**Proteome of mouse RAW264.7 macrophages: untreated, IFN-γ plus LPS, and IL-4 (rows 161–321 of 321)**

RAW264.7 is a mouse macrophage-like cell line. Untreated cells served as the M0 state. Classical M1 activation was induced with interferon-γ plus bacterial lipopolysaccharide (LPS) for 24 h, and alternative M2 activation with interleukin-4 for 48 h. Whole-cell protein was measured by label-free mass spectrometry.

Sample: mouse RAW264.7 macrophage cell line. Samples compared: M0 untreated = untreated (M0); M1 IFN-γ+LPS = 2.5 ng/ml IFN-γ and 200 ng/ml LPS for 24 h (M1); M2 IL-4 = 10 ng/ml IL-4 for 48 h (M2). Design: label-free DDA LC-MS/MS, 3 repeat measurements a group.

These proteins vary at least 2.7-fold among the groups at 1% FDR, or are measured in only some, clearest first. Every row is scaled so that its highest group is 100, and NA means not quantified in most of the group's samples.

* Sash1 [P59808]  M0 untreated = 21, M1 IFN-γ+LPS = 100, M2 IL-4 = 34
* Adam10 [O35598]  M0 untreated = 100, M1 IFN-γ+LPS = 19, M2 IL-4 = 100
* Lilrb4a [Q64281]  M0 untreated = 21, M1 IFN-γ+LPS = 100, M2 IL-4 = 24
* Sppl2a [Q9JJF9]  M0 untreated = 31, M1 IFN-γ+LPS = 100, M2 IL-4 = 23
* Ranbp9 [P69566]  M0 untreated = 80, M1 IFN-γ+LPS = 32, M2 IL-4 = 100
* Sptan1 [P16546]  M0 untreated = 51, M1 IFN-γ+LPS = 35, M2 IL-4 = 100
* Cd81 [P35762]  M0 untreated = 43, M1 IFN-γ+LPS = 17, M2 IL-4 = 100
* Spcs1 [Q9D958]  M0 untreated = 79, M1 IFN-γ+LPS = 26, M2 IL-4 = 100
* Fads1 [Q920L1]  M0 untreated = 100, M1 IFN-γ+LPS = 28, M2 IL-4 = 87
* Tarbp2 [P97473]  M0 untreated = 100, M1 IFN-γ+LPS = 23, M2 IL-4 = 87
* Selenbp1 [P17563]  M0 untreated = 23, M1 IFN-γ+LPS = 26, M2 IL-4 = 100
* Pdlim7 [Q3TJD7]  M0 untreated = 14, M1 IFN-γ+LPS = 100, M2 IL-4 = NA
* Cdk1 [P11440]  M0 untreated = 100, M1 IFN-γ+LPS = 33, M2 IL-4 = 56
* Rnps1 [Q99M28]  M0 untreated = 100, M1 IFN-γ+LPS = 92, M2 IL-4 = 30
* Fndc3a [Q8BX90]  M0 untreated = 24, M1 IFN-γ+LPS = 100, M2 IL-4 = 24
* Ddhd2 [Q80Y98]  M0 untreated = 65, M1 IFN-γ+LPS = 14, M2 IL-4 = 100
* Gmfg [Q9ERL7]  M0 untreated = 100, M1 IFN-γ+LPS = 22, M2 IL-4 = 95
* Adar [Q99MU3]  M0 untreated = 41, M1 IFN-γ+LPS = 100, M2 IL-4 = 33
* Cadm1 [Q8R5M8]  M0 untreated = 100, M1 IFN-γ+LPS = 22, M2 IL-4 = 85
* C5ar1 [P30993]  M0 untreated = 20, M1 IFN-γ+LPS = 100, M2 IL-4 = 52
* Mycbp2 [Q7TPH6]  M0 untreated = 82, M1 IFN-γ+LPS = 16, M2 IL-4 = 100
* H6pd [Q8CFX1]  M0 untreated = 43, M1 IFN-γ+LPS = 13, M2 IL-4 = 100
* Bcar3 [Q9QZK2]  M0 untreated = 10, M1 IFN-γ+LPS = 100, M2 IL-4 = 27
* Nfkbia [Q9Z1E3]  M0 untreated = 22, M1 IFN-γ+LPS = 73, M2 IL-4 = 100
* Bysl [O54825]  M0 untreated = 76, M1 IFN-γ+LPS = 33, M2 IL-4 = 100
* Hmga2 [P52927]  M0 untreated = 37, M1 IFN-γ+LPS = 100, M2 IL-4 = 28
* Pik3ap1 [Q9EQ32]  M0 untreated = 35, M1 IFN-γ+LPS = 100, M2 IL-4 = 32
* Rrm1 [P07742]  M0 untreated = 100, M1 IFN-γ+LPS = 35, M2 IL-4 = 92
* Elmo2 [Q8BHL5]  M0 untreated = 100, M1 IFN-γ+LPS = 18, M2 IL-4 = 86
* Chmp4b [Q9D8B3]  M0 untreated = 31, M1 IFN-γ+LPS = 100, M2 IL-4 = 30
* Mocs3 [A2BDX3]  M0 untreated = 92, M1 IFN-γ+LPS = 18, M2 IL-4 = 100
* Tank [P70347]  M0 untreated = 76, M1 IFN-γ+LPS = 29, M2 IL-4 = 100
* Mad1l1 [Q9WTX8]  M0 untreated = 48, M1 IFN-γ+LPS = 25, M2 IL-4 = 100
* Nfam1 [Q8R4V1]  M0 untreated = 100, M1 IFN-γ+LPS = 16, M2 IL-4 = 69
* Hspa4l [P48722]  M0 untreated = 36, M1 IFN-γ+LPS = 100, M2 IL-4 = 33
* Ints14 [Q8R3P6]  M0 untreated = 82, M1 IFN-γ+LPS = 13, M2 IL-4 = 100
* P4ha1 [Q60715]  M0 untreated = 34, M1 IFN-γ+LPS = 100, M2 IL-4 = 55
* Zfp36l2 [P23949]  M0 untreated = 100, M1 IFN-γ+LPS = 21, M2 IL-4 = 27
* Itm2b [O89051]  M0 untreated = 41, M1 IFN-γ+LPS = 100, M2 IL-4 = 27
* Tor1aip2 [Q8BYU6]  M0 untreated = 23, M1 IFN-γ+LPS = 100, M2 IL-4 = 37
* Hfe [P70387]  M0 untreated = 12, M1 IFN-γ+LPS = 12, M2 IL-4 = 100
* Mad2l1bp [Q9DCX1]  M0 untreated = 100, M1 IFN-γ+LPS = 24, M2 IL-4 = 97
* Dtx3l [Q3UIR3]  M0 untreated = 33, M1 IFN-γ+LPS = 100, M2 IL-4 = 36
* Dab2 [P98078]  M0 untreated = 34, M1 IFN-γ+LPS = 100, M2 IL-4 = 66
* Tap1 [P21958]  M0 untreated = 35, M1 IFN-γ+LPS = 100, M2 IL-4 = 39
* Cebpb [P28033]  M0 untreated = 30, M1 IFN-γ+LPS = 100, M2 IL-4 = 24
* Ilkap [Q8R0F6]  M0 untreated = 98, M1 IFN-γ+LPS = 36, M2 IL-4 = 100
* Ctps2 [P70303]  M0 untreated = 82, M1 IFN-γ+LPS = 35, M2 IL-4 = 100
* Znf280c [Q6P3Y5]  M0 untreated = 100, M1 IFN-γ+LPS = 22, M2 IL-4 = 58
* Ndufs6 [P52503]  M0 untreated = 100, M1 IFN-γ+LPS = 25, M2 IL-4 = 93
* Slc39a14 [Q75N73]  M0 untreated = 40, M1 IFN-γ+LPS = 100, M2 IL-4 = 22
* Sdc4 [O35988]  M0 untreated = 24, M1 IFN-γ+LPS = 100, M2 IL-4 = 23
* Abcb6 [Q9DC29]  M0 untreated = 21, M1 IFN-γ+LPS = 100, M2 IL-4 = 35
* Dph7 [Q9CYU6]  M0 untreated = 70, M1 IFN-γ+LPS = 21, M2 IL-4 = 100
* Glmp [Q9JHJ3]  M0 untreated = 94, M1 IFN-γ+LPS = 100, M2 IL-4 = 13
* Tgm2 [P21981]  M0 untreated = 100, M1 IFN-γ+LPS = 68, M2 IL-4 = 19
* Por [P37040]  M0 untreated = 42, M1 IFN-γ+LPS = 100, M2 IL-4 = 31
* Ndufa2 [Q9CQ75]  M0 untreated = 93, M1 IFN-γ+LPS = 30, M2 IL-4 = 100
* Men1 [O88559]  M0 untreated = 14, M1 IFN-γ+LPS = 28, M2 IL-4 = 100
* Myo1f [P70248]  M0 untreated = 98, M1 IFN-γ+LPS = 34, M2 IL-4 = 100
* Add1 [Q9QYC0]  M0 untreated = 58, M1 IFN-γ+LPS = 31, M2 IL-4 = 100
* Eif2ak2 [Q03963]  M0 untreated = 44, M1 IFN-γ+LPS = 100, M2 IL-4 = 31
* Pomp [Q9CQT5]  M0 untreated = 26, M1 IFN-γ+LPS = 100, M2 IL-4 = 15
* Itgal [P24063]  M0 untreated = 60, M1 IFN-γ+LPS = 100, M2 IL-4 = 34
* Stn1 [Q8K2X3]  M0 untreated = 100, M1 IFN-γ+LPS = 26, M2 IL-4 = 85
* Rab11fip5 [Q8R361]  M0 untreated = 27, M1 IFN-γ+LPS = NA, M2 IL-4 = 100
* Lyz1 [P17897]  M0 untreated = 100, M1 IFN-γ+LPS = 26, M2 IL-4 = 59
* Tmed3 [Q78IS1]  M0 untreated = 19, M1 IFN-γ+LPS = 100, M2 IL-4 = 42
* Abcd1 [P48410]  M0 untreated = 80, M1 IFN-γ+LPS = 37, M2 IL-4 = 100
* Exosc9 [Q9JHI7]  M0 untreated = 31, M1 IFN-γ+LPS = 100, M2 IL-4 = 39
* Cd72 [P21855]  M0 untreated = 100, M1 IFN-γ+LPS = 25, M2 IL-4 = 75
* Sirpa [P97797]  M0 untreated = 86, M1 IFN-γ+LPS = 21, M2 IL-4 = 100
* Scaf1 [Q5U4C3]  M0 untreated = 94, M1 IFN-γ+LPS = 100, M2 IL-4 = 15
* Tacc3 [Q9JJ11]  M0 untreated = 100, M1 IFN-γ+LPS = 26, M2 IL-4 = 95
* Tdrkh [Q80VL1]  M0 untreated = 100, M1 IFN-γ+LPS = 34, M2 IL-4 = 95
* Tlr13 [Q6R5N8]  M0 untreated = 100, M1 IFN-γ+LPS = 27, M2 IL-4 = 59
* Slc20a1 [Q61609]  M0 untreated = 36, M1 IFN-γ+LPS = 100, M2 IL-4 = 22
* Adnp [Q9Z103]  M0 untreated = 91, M1 IFN-γ+LPS = 28, M2 IL-4 = 100
* Hells [Q60848]  M0 untreated = 100, M1 IFN-γ+LPS = 33, M2 IL-4 = 54
* Mapkapk3 [Q3UMW7]  M0 untreated = 37, M1 IFN-γ+LPS = 100, M2 IL-4 = 23
* Hirip3 [Q8BLH7]  M0 untreated = 100, M1 IFN-γ+LPS = 23, M2 IL-4 = 76
* Mfge8 [P21956]  M0 untreated = 100, M1 IFN-γ+LPS = 72, M2 IL-4 = 33
* Gys1 [Q9Z1E4]  M0 untreated = 34, M1 IFN-γ+LPS = 100, M2 IL-4 = 93
* Tnip1 [Q9WUU8]  M0 untreated = 63, M1 IFN-γ+LPS = 100, M2 IL-4 = 16
* Slc4a7 [Q8BTY2]  M0 untreated = 29, M1 IFN-γ+LPS = 100, M2 IL-4 = 42
* B4galt5 [Q9JMK0]  M0 untreated = 32, M1 IFN-γ+LPS = 100, M2 IL-4 = 35
* Lck [P06240]  M0 untreated = 100, M1 IFN-γ+LPS = 17, M2 IL-4 = 75
* Rhoc [Q62159]  M0 untreated = 35, M1 IFN-γ+LPS = 100, M2 IL-4 = 38
* Fcgr1 [P26151]  M0 untreated = 23, M1 IFN-γ+LPS = 100, M2 IL-4 = 28
* Slc7a6 [Q8BGK6]  M0 untreated = 100, M1 IFN-γ+LPS = 22, M2 IL-4 = NA
* Rilpl2 [Q99LE1]  M0 untreated = NA, M1 IFN-γ+LPS = 100, M2 IL-4 = 20
* Zc3h11a [Q6NZF1]  M0 untreated = 57, M1 IFN-γ+LPS = 100, M2 IL-4 = 36
* Znf22 [Q9ERU3]  M0 untreated = 100, M1 IFN-γ+LPS = 25, M2 IL-4 = 92
* Bnip3 [O55003]  M0 untreated = 33, M1 IFN-γ+LPS = 100, M2 IL-4 = 50
* Gda [Q9R111]  M0 untreated = 59, M1 IFN-γ+LPS = 30, M2 IL-4 = 100
* Ikbke [Q9R0T8]  M0 untreated = 29, M1 IFN-γ+LPS = 100, M2 IL-4 = 26
* Tmem176b [Q9R1Q6]  M0 untreated = 100, M1 IFN-γ+LPS = 29, M2 IL-4 = 61
* Ehmt2 [Q9Z148]  M0 untreated = 24, M1 IFN-γ+LPS = 100, M2 IL-4 = 53
* Malt1 [Q2TBA3]  M0 untreated = 27, M1 IFN-γ+LPS = 100, M2 IL-4 = 22
* Carhsp1 [Q9CR86]  M0 untreated = 20, M1 IFN-γ+LPS = 100, M2 IL-4 = 42
* Il18 [P70380]  M0 untreated = 23, M1 IFN-γ+LPS = 100, M2 IL-4 = NA
* Fosl1 [P48755]  M0 untreated = 21, M1 IFN-γ+LPS = 100, M2 IL-4 = NA
* Traf1 [P39428]  M0 untreated = 49, M1 IFN-γ+LPS = 100, M2 IL-4 = 33
* Tbc1d17 [Q8BYH7]  M0 untreated = 52, M1 IFN-γ+LPS = 27, M2 IL-4 = 100
* Gtpbp8 [Q9CY28]  M0 untreated = 41, M1 IFN-γ+LPS = 25, M2 IL-4 = 100
* Fech [P22315]  M0 untreated = 77, M1 IFN-γ+LPS = 37, M2 IL-4 = 100
* Pml [Q60953]  M0 untreated = 35, M1 IFN-γ+LPS = 100, M2 IL-4 = 41
* Apobec1 [P51908]  M0 untreated = 100, M1 IFN-γ+LPS = 34, M2 IL-4 = 84
* Kctd8 [Q50H33]  M0 untreated = 30, M1 IFN-γ+LPS = 100, M2 IL-4 = 53
* Herc6 [F2Z461]  M0 untreated = 36, M1 IFN-γ+LPS = 100, M2 IL-4 = 27
* Spryd7 [Q3TFQ1]  M0 untreated = 38, M1 IFN-γ+LPS = 100, M2 IL-4 = 28
* Sh3pxd2b [A2AAY5]  M0 untreated = 34, M1 IFN-γ+LPS = 100, M2 IL-4 = 66
* Nrf1 [Q9WU00]  M0 untreated = 27, M1 IFN-γ+LPS = 100, M2 IL-4 = 42
* Armt1 [A6H630]  M0 untreated = 30, M1 IFN-γ+LPS = 100, M2 IL-4 = 41
* Chd8 [Q09XV5]  M0 untreated = 22, M1 IFN-γ+LPS = 100, M2 IL-4 = 39
* Cenpc [P49452]  M0 untreated = 100, M1 IFN-γ+LPS = 23, M2 IL-4 = 78
* Tgtp2 [Q3T9E4]  M0 untreated = 41, M1 IFN-γ+LPS = 100, M2 IL-4 = 32
* Q8K039, Uncharacterized protein KIAA1143 homolog  M0 untreated = 64, M1 IFN-γ+LPS = 31, M2 IL-4 = 100
* Dnajb1 [Q9QYJ3]  M0 untreated = 66, M1 IFN-γ+LPS = 100, M2 IL-4 = 30
* Sigmar1 [O55242]  M0 untreated = 89, M1 IFN-γ+LPS = 22, M2 IL-4 = 100
* Ccnc [Q62447]  M0 untreated = 100, M1 IFN-γ+LPS = 72, M2 IL-4 = 31
* Pla2g15 [Q8VEB4]  M0 untreated = 67, M1 IFN-γ+LPS = 24, M2 IL-4 = 100
* Rxra [P28700]  M0 untreated = 46, M1 IFN-γ+LPS = 100, M2 IL-4 = 25
* Hps6 [Q8BLY7]  M0 untreated = 100, M1 IFN-γ+LPS = 28, M2 IL-4 = 91
* Exoc3 [Q6KAR6]  M0 untreated = 81, M1 IFN-γ+LPS = 32, M2 IL-4 = 100
* Tnfaip2 [Q61333]  M0 untreated = 28, M1 IFN-γ+LPS = 100, M2 IL-4 = 33
* Rsbn1 [Q80T69]  M0 untreated = 39, M1 IFN-γ+LPS = 100, M2 IL-4 = 35
* Rab11fip1 [Q9D620]  M0 untreated = 23, M1 IFN-γ+LPS = 100, M2 IL-4 = 39
* Trappc1 [Q5NCF2]  M0 untreated = 100, M1 IFN-γ+LPS = 30, M2 IL-4 = 84
* Flot1 [O08917]  M0 untreated = 23, M1 IFN-γ+LPS = 100, M2 IL-4 = 63
* Parp3 [Q3ULW8]  M0 untreated = 36, M1 IFN-γ+LPS = 100, M2 IL-4 = 48
* Mrps28 [Q9CY16]  M0 untreated = 33, M1 IFN-γ+LPS = 100, M2 IL-4 = 40
* Sh3bp2 [Q06649]  M0 untreated = 28, M1 IFN-γ+LPS = 100, M2 IL-4 = NA
* Ano6 [Q6P9J9]  M0 untreated = 70, M1 IFN-γ+LPS = 31, M2 IL-4 = 100
* Ca13 [Q9D6N1]  M0 untreated = 34, M1 IFN-γ+LPS = 100, M2 IL-4 = 48
* Ppp3ca [P63328]  M0 untreated = 87, M1 IFN-γ+LPS = 35, M2 IL-4 = 100
* Cisd3 [B1AR13]  M0 untreated = 87, M1 IFN-γ+LPS = 31, M2 IL-4 = 100
* Cd36 [Q08857]  M0 untreated = 29, M1 IFN-γ+LPS = 83, M2 IL-4 = 100
* Fn1 [P11276]  M0 untreated = 100, M1 IFN-γ+LPS = 34, M2 IL-4 = 77
* Cemip2 [Q5FWI3]  M0 untreated = 33, M1 IFN-γ+LPS = 100, M2 IL-4 = 31
* Asb6 [Q91ZU1]  M0 untreated = 36, M1 IFN-γ+LPS = 100, M2 IL-4 = 34
* Grk6 [O70293]  M0 untreated = 38, M1 IFN-γ+LPS = 28, M2 IL-4 = 100
* Pkn2 [Q8BWW9]  M0 untreated = 33, M1 IFN-γ+LPS = 100, M2 IL-4 = 33
* Usb1 [Q91W78]  M0 untreated = 31, M1 IFN-γ+LPS = 100, M2 IL-4 = NA
* Pmvk [Q9D1G2]  M0 untreated = 100, M1 IFN-γ+LPS = 31, M2 IL-4 = 78
* Cttnbp2nl [Q99LJ0]  M0 untreated = 28, M1 IFN-γ+LPS = 32, M2 IL-4 = 100
* Dlgap4 [B1AZP2]  M0 untreated = 44, M1 IFN-γ+LPS = 100, M2 IL-4 = 29
* Nom1 [Q3UFM5]  M0 untreated = 35, M1 IFN-γ+LPS = 100, M2 IL-4 = 28
* Snf8 [Q9CZ28]  M0 untreated = 29, M1 IFN-γ+LPS = 100, M2 IL-4 = 37
* Mrps18c [Q8R2L5]  M0 untreated = 29, M1 IFN-γ+LPS = 100, M2 IL-4 = 36
* Racgap1 [Q9WVM1]  M0 untreated = 100, M1 IFN-γ+LPS = 37, M2 IL-4 = 69
* Cirbp [P60824]  M0 untreated = 70, M1 IFN-γ+LPS = 34, M2 IL-4 = 100
* Slc11a2 [P49282]  M0 untreated = 31, M1 IFN-γ+LPS = 100, M2 IL-4 = 63
* Spi1 [P17433]  M0 untreated = 100, M1 IFN-γ+LPS = 32, M2 IL-4 = 82
* Cdc16 [Q8R349]  M0 untreated = 100, M1 IFN-γ+LPS = 35, M2 IL-4 = 79
* Myo1d [Q5SYD0]  M0 untreated = 50, M1 IFN-γ+LPS = 100, M2 IL-4 = 34
* Kif23 [E9Q5G3]  M0 untreated = 100, M1 IFN-γ+LPS = 37, M2 IL-4 = 96
* Plin2 [P43883]  M0 untreated = NA, M1 IFN-γ+LPS = 100, M2 IL-4 = 33
* Actr8 [Q8R2S9]  M0 untreated = NA, M1 IFN-γ+LPS = 37, M2 IL-4 = 100
* Ndufs2 [Q91WD5]  M0 untreated = 100, M1 IFN-γ+LPS = 37, M2 IL-4 = 81
* Akr1c13 [Q8VC28]  M0 untreated = 99, M1 IFN-γ+LPS = 37, M2 IL-4 = 100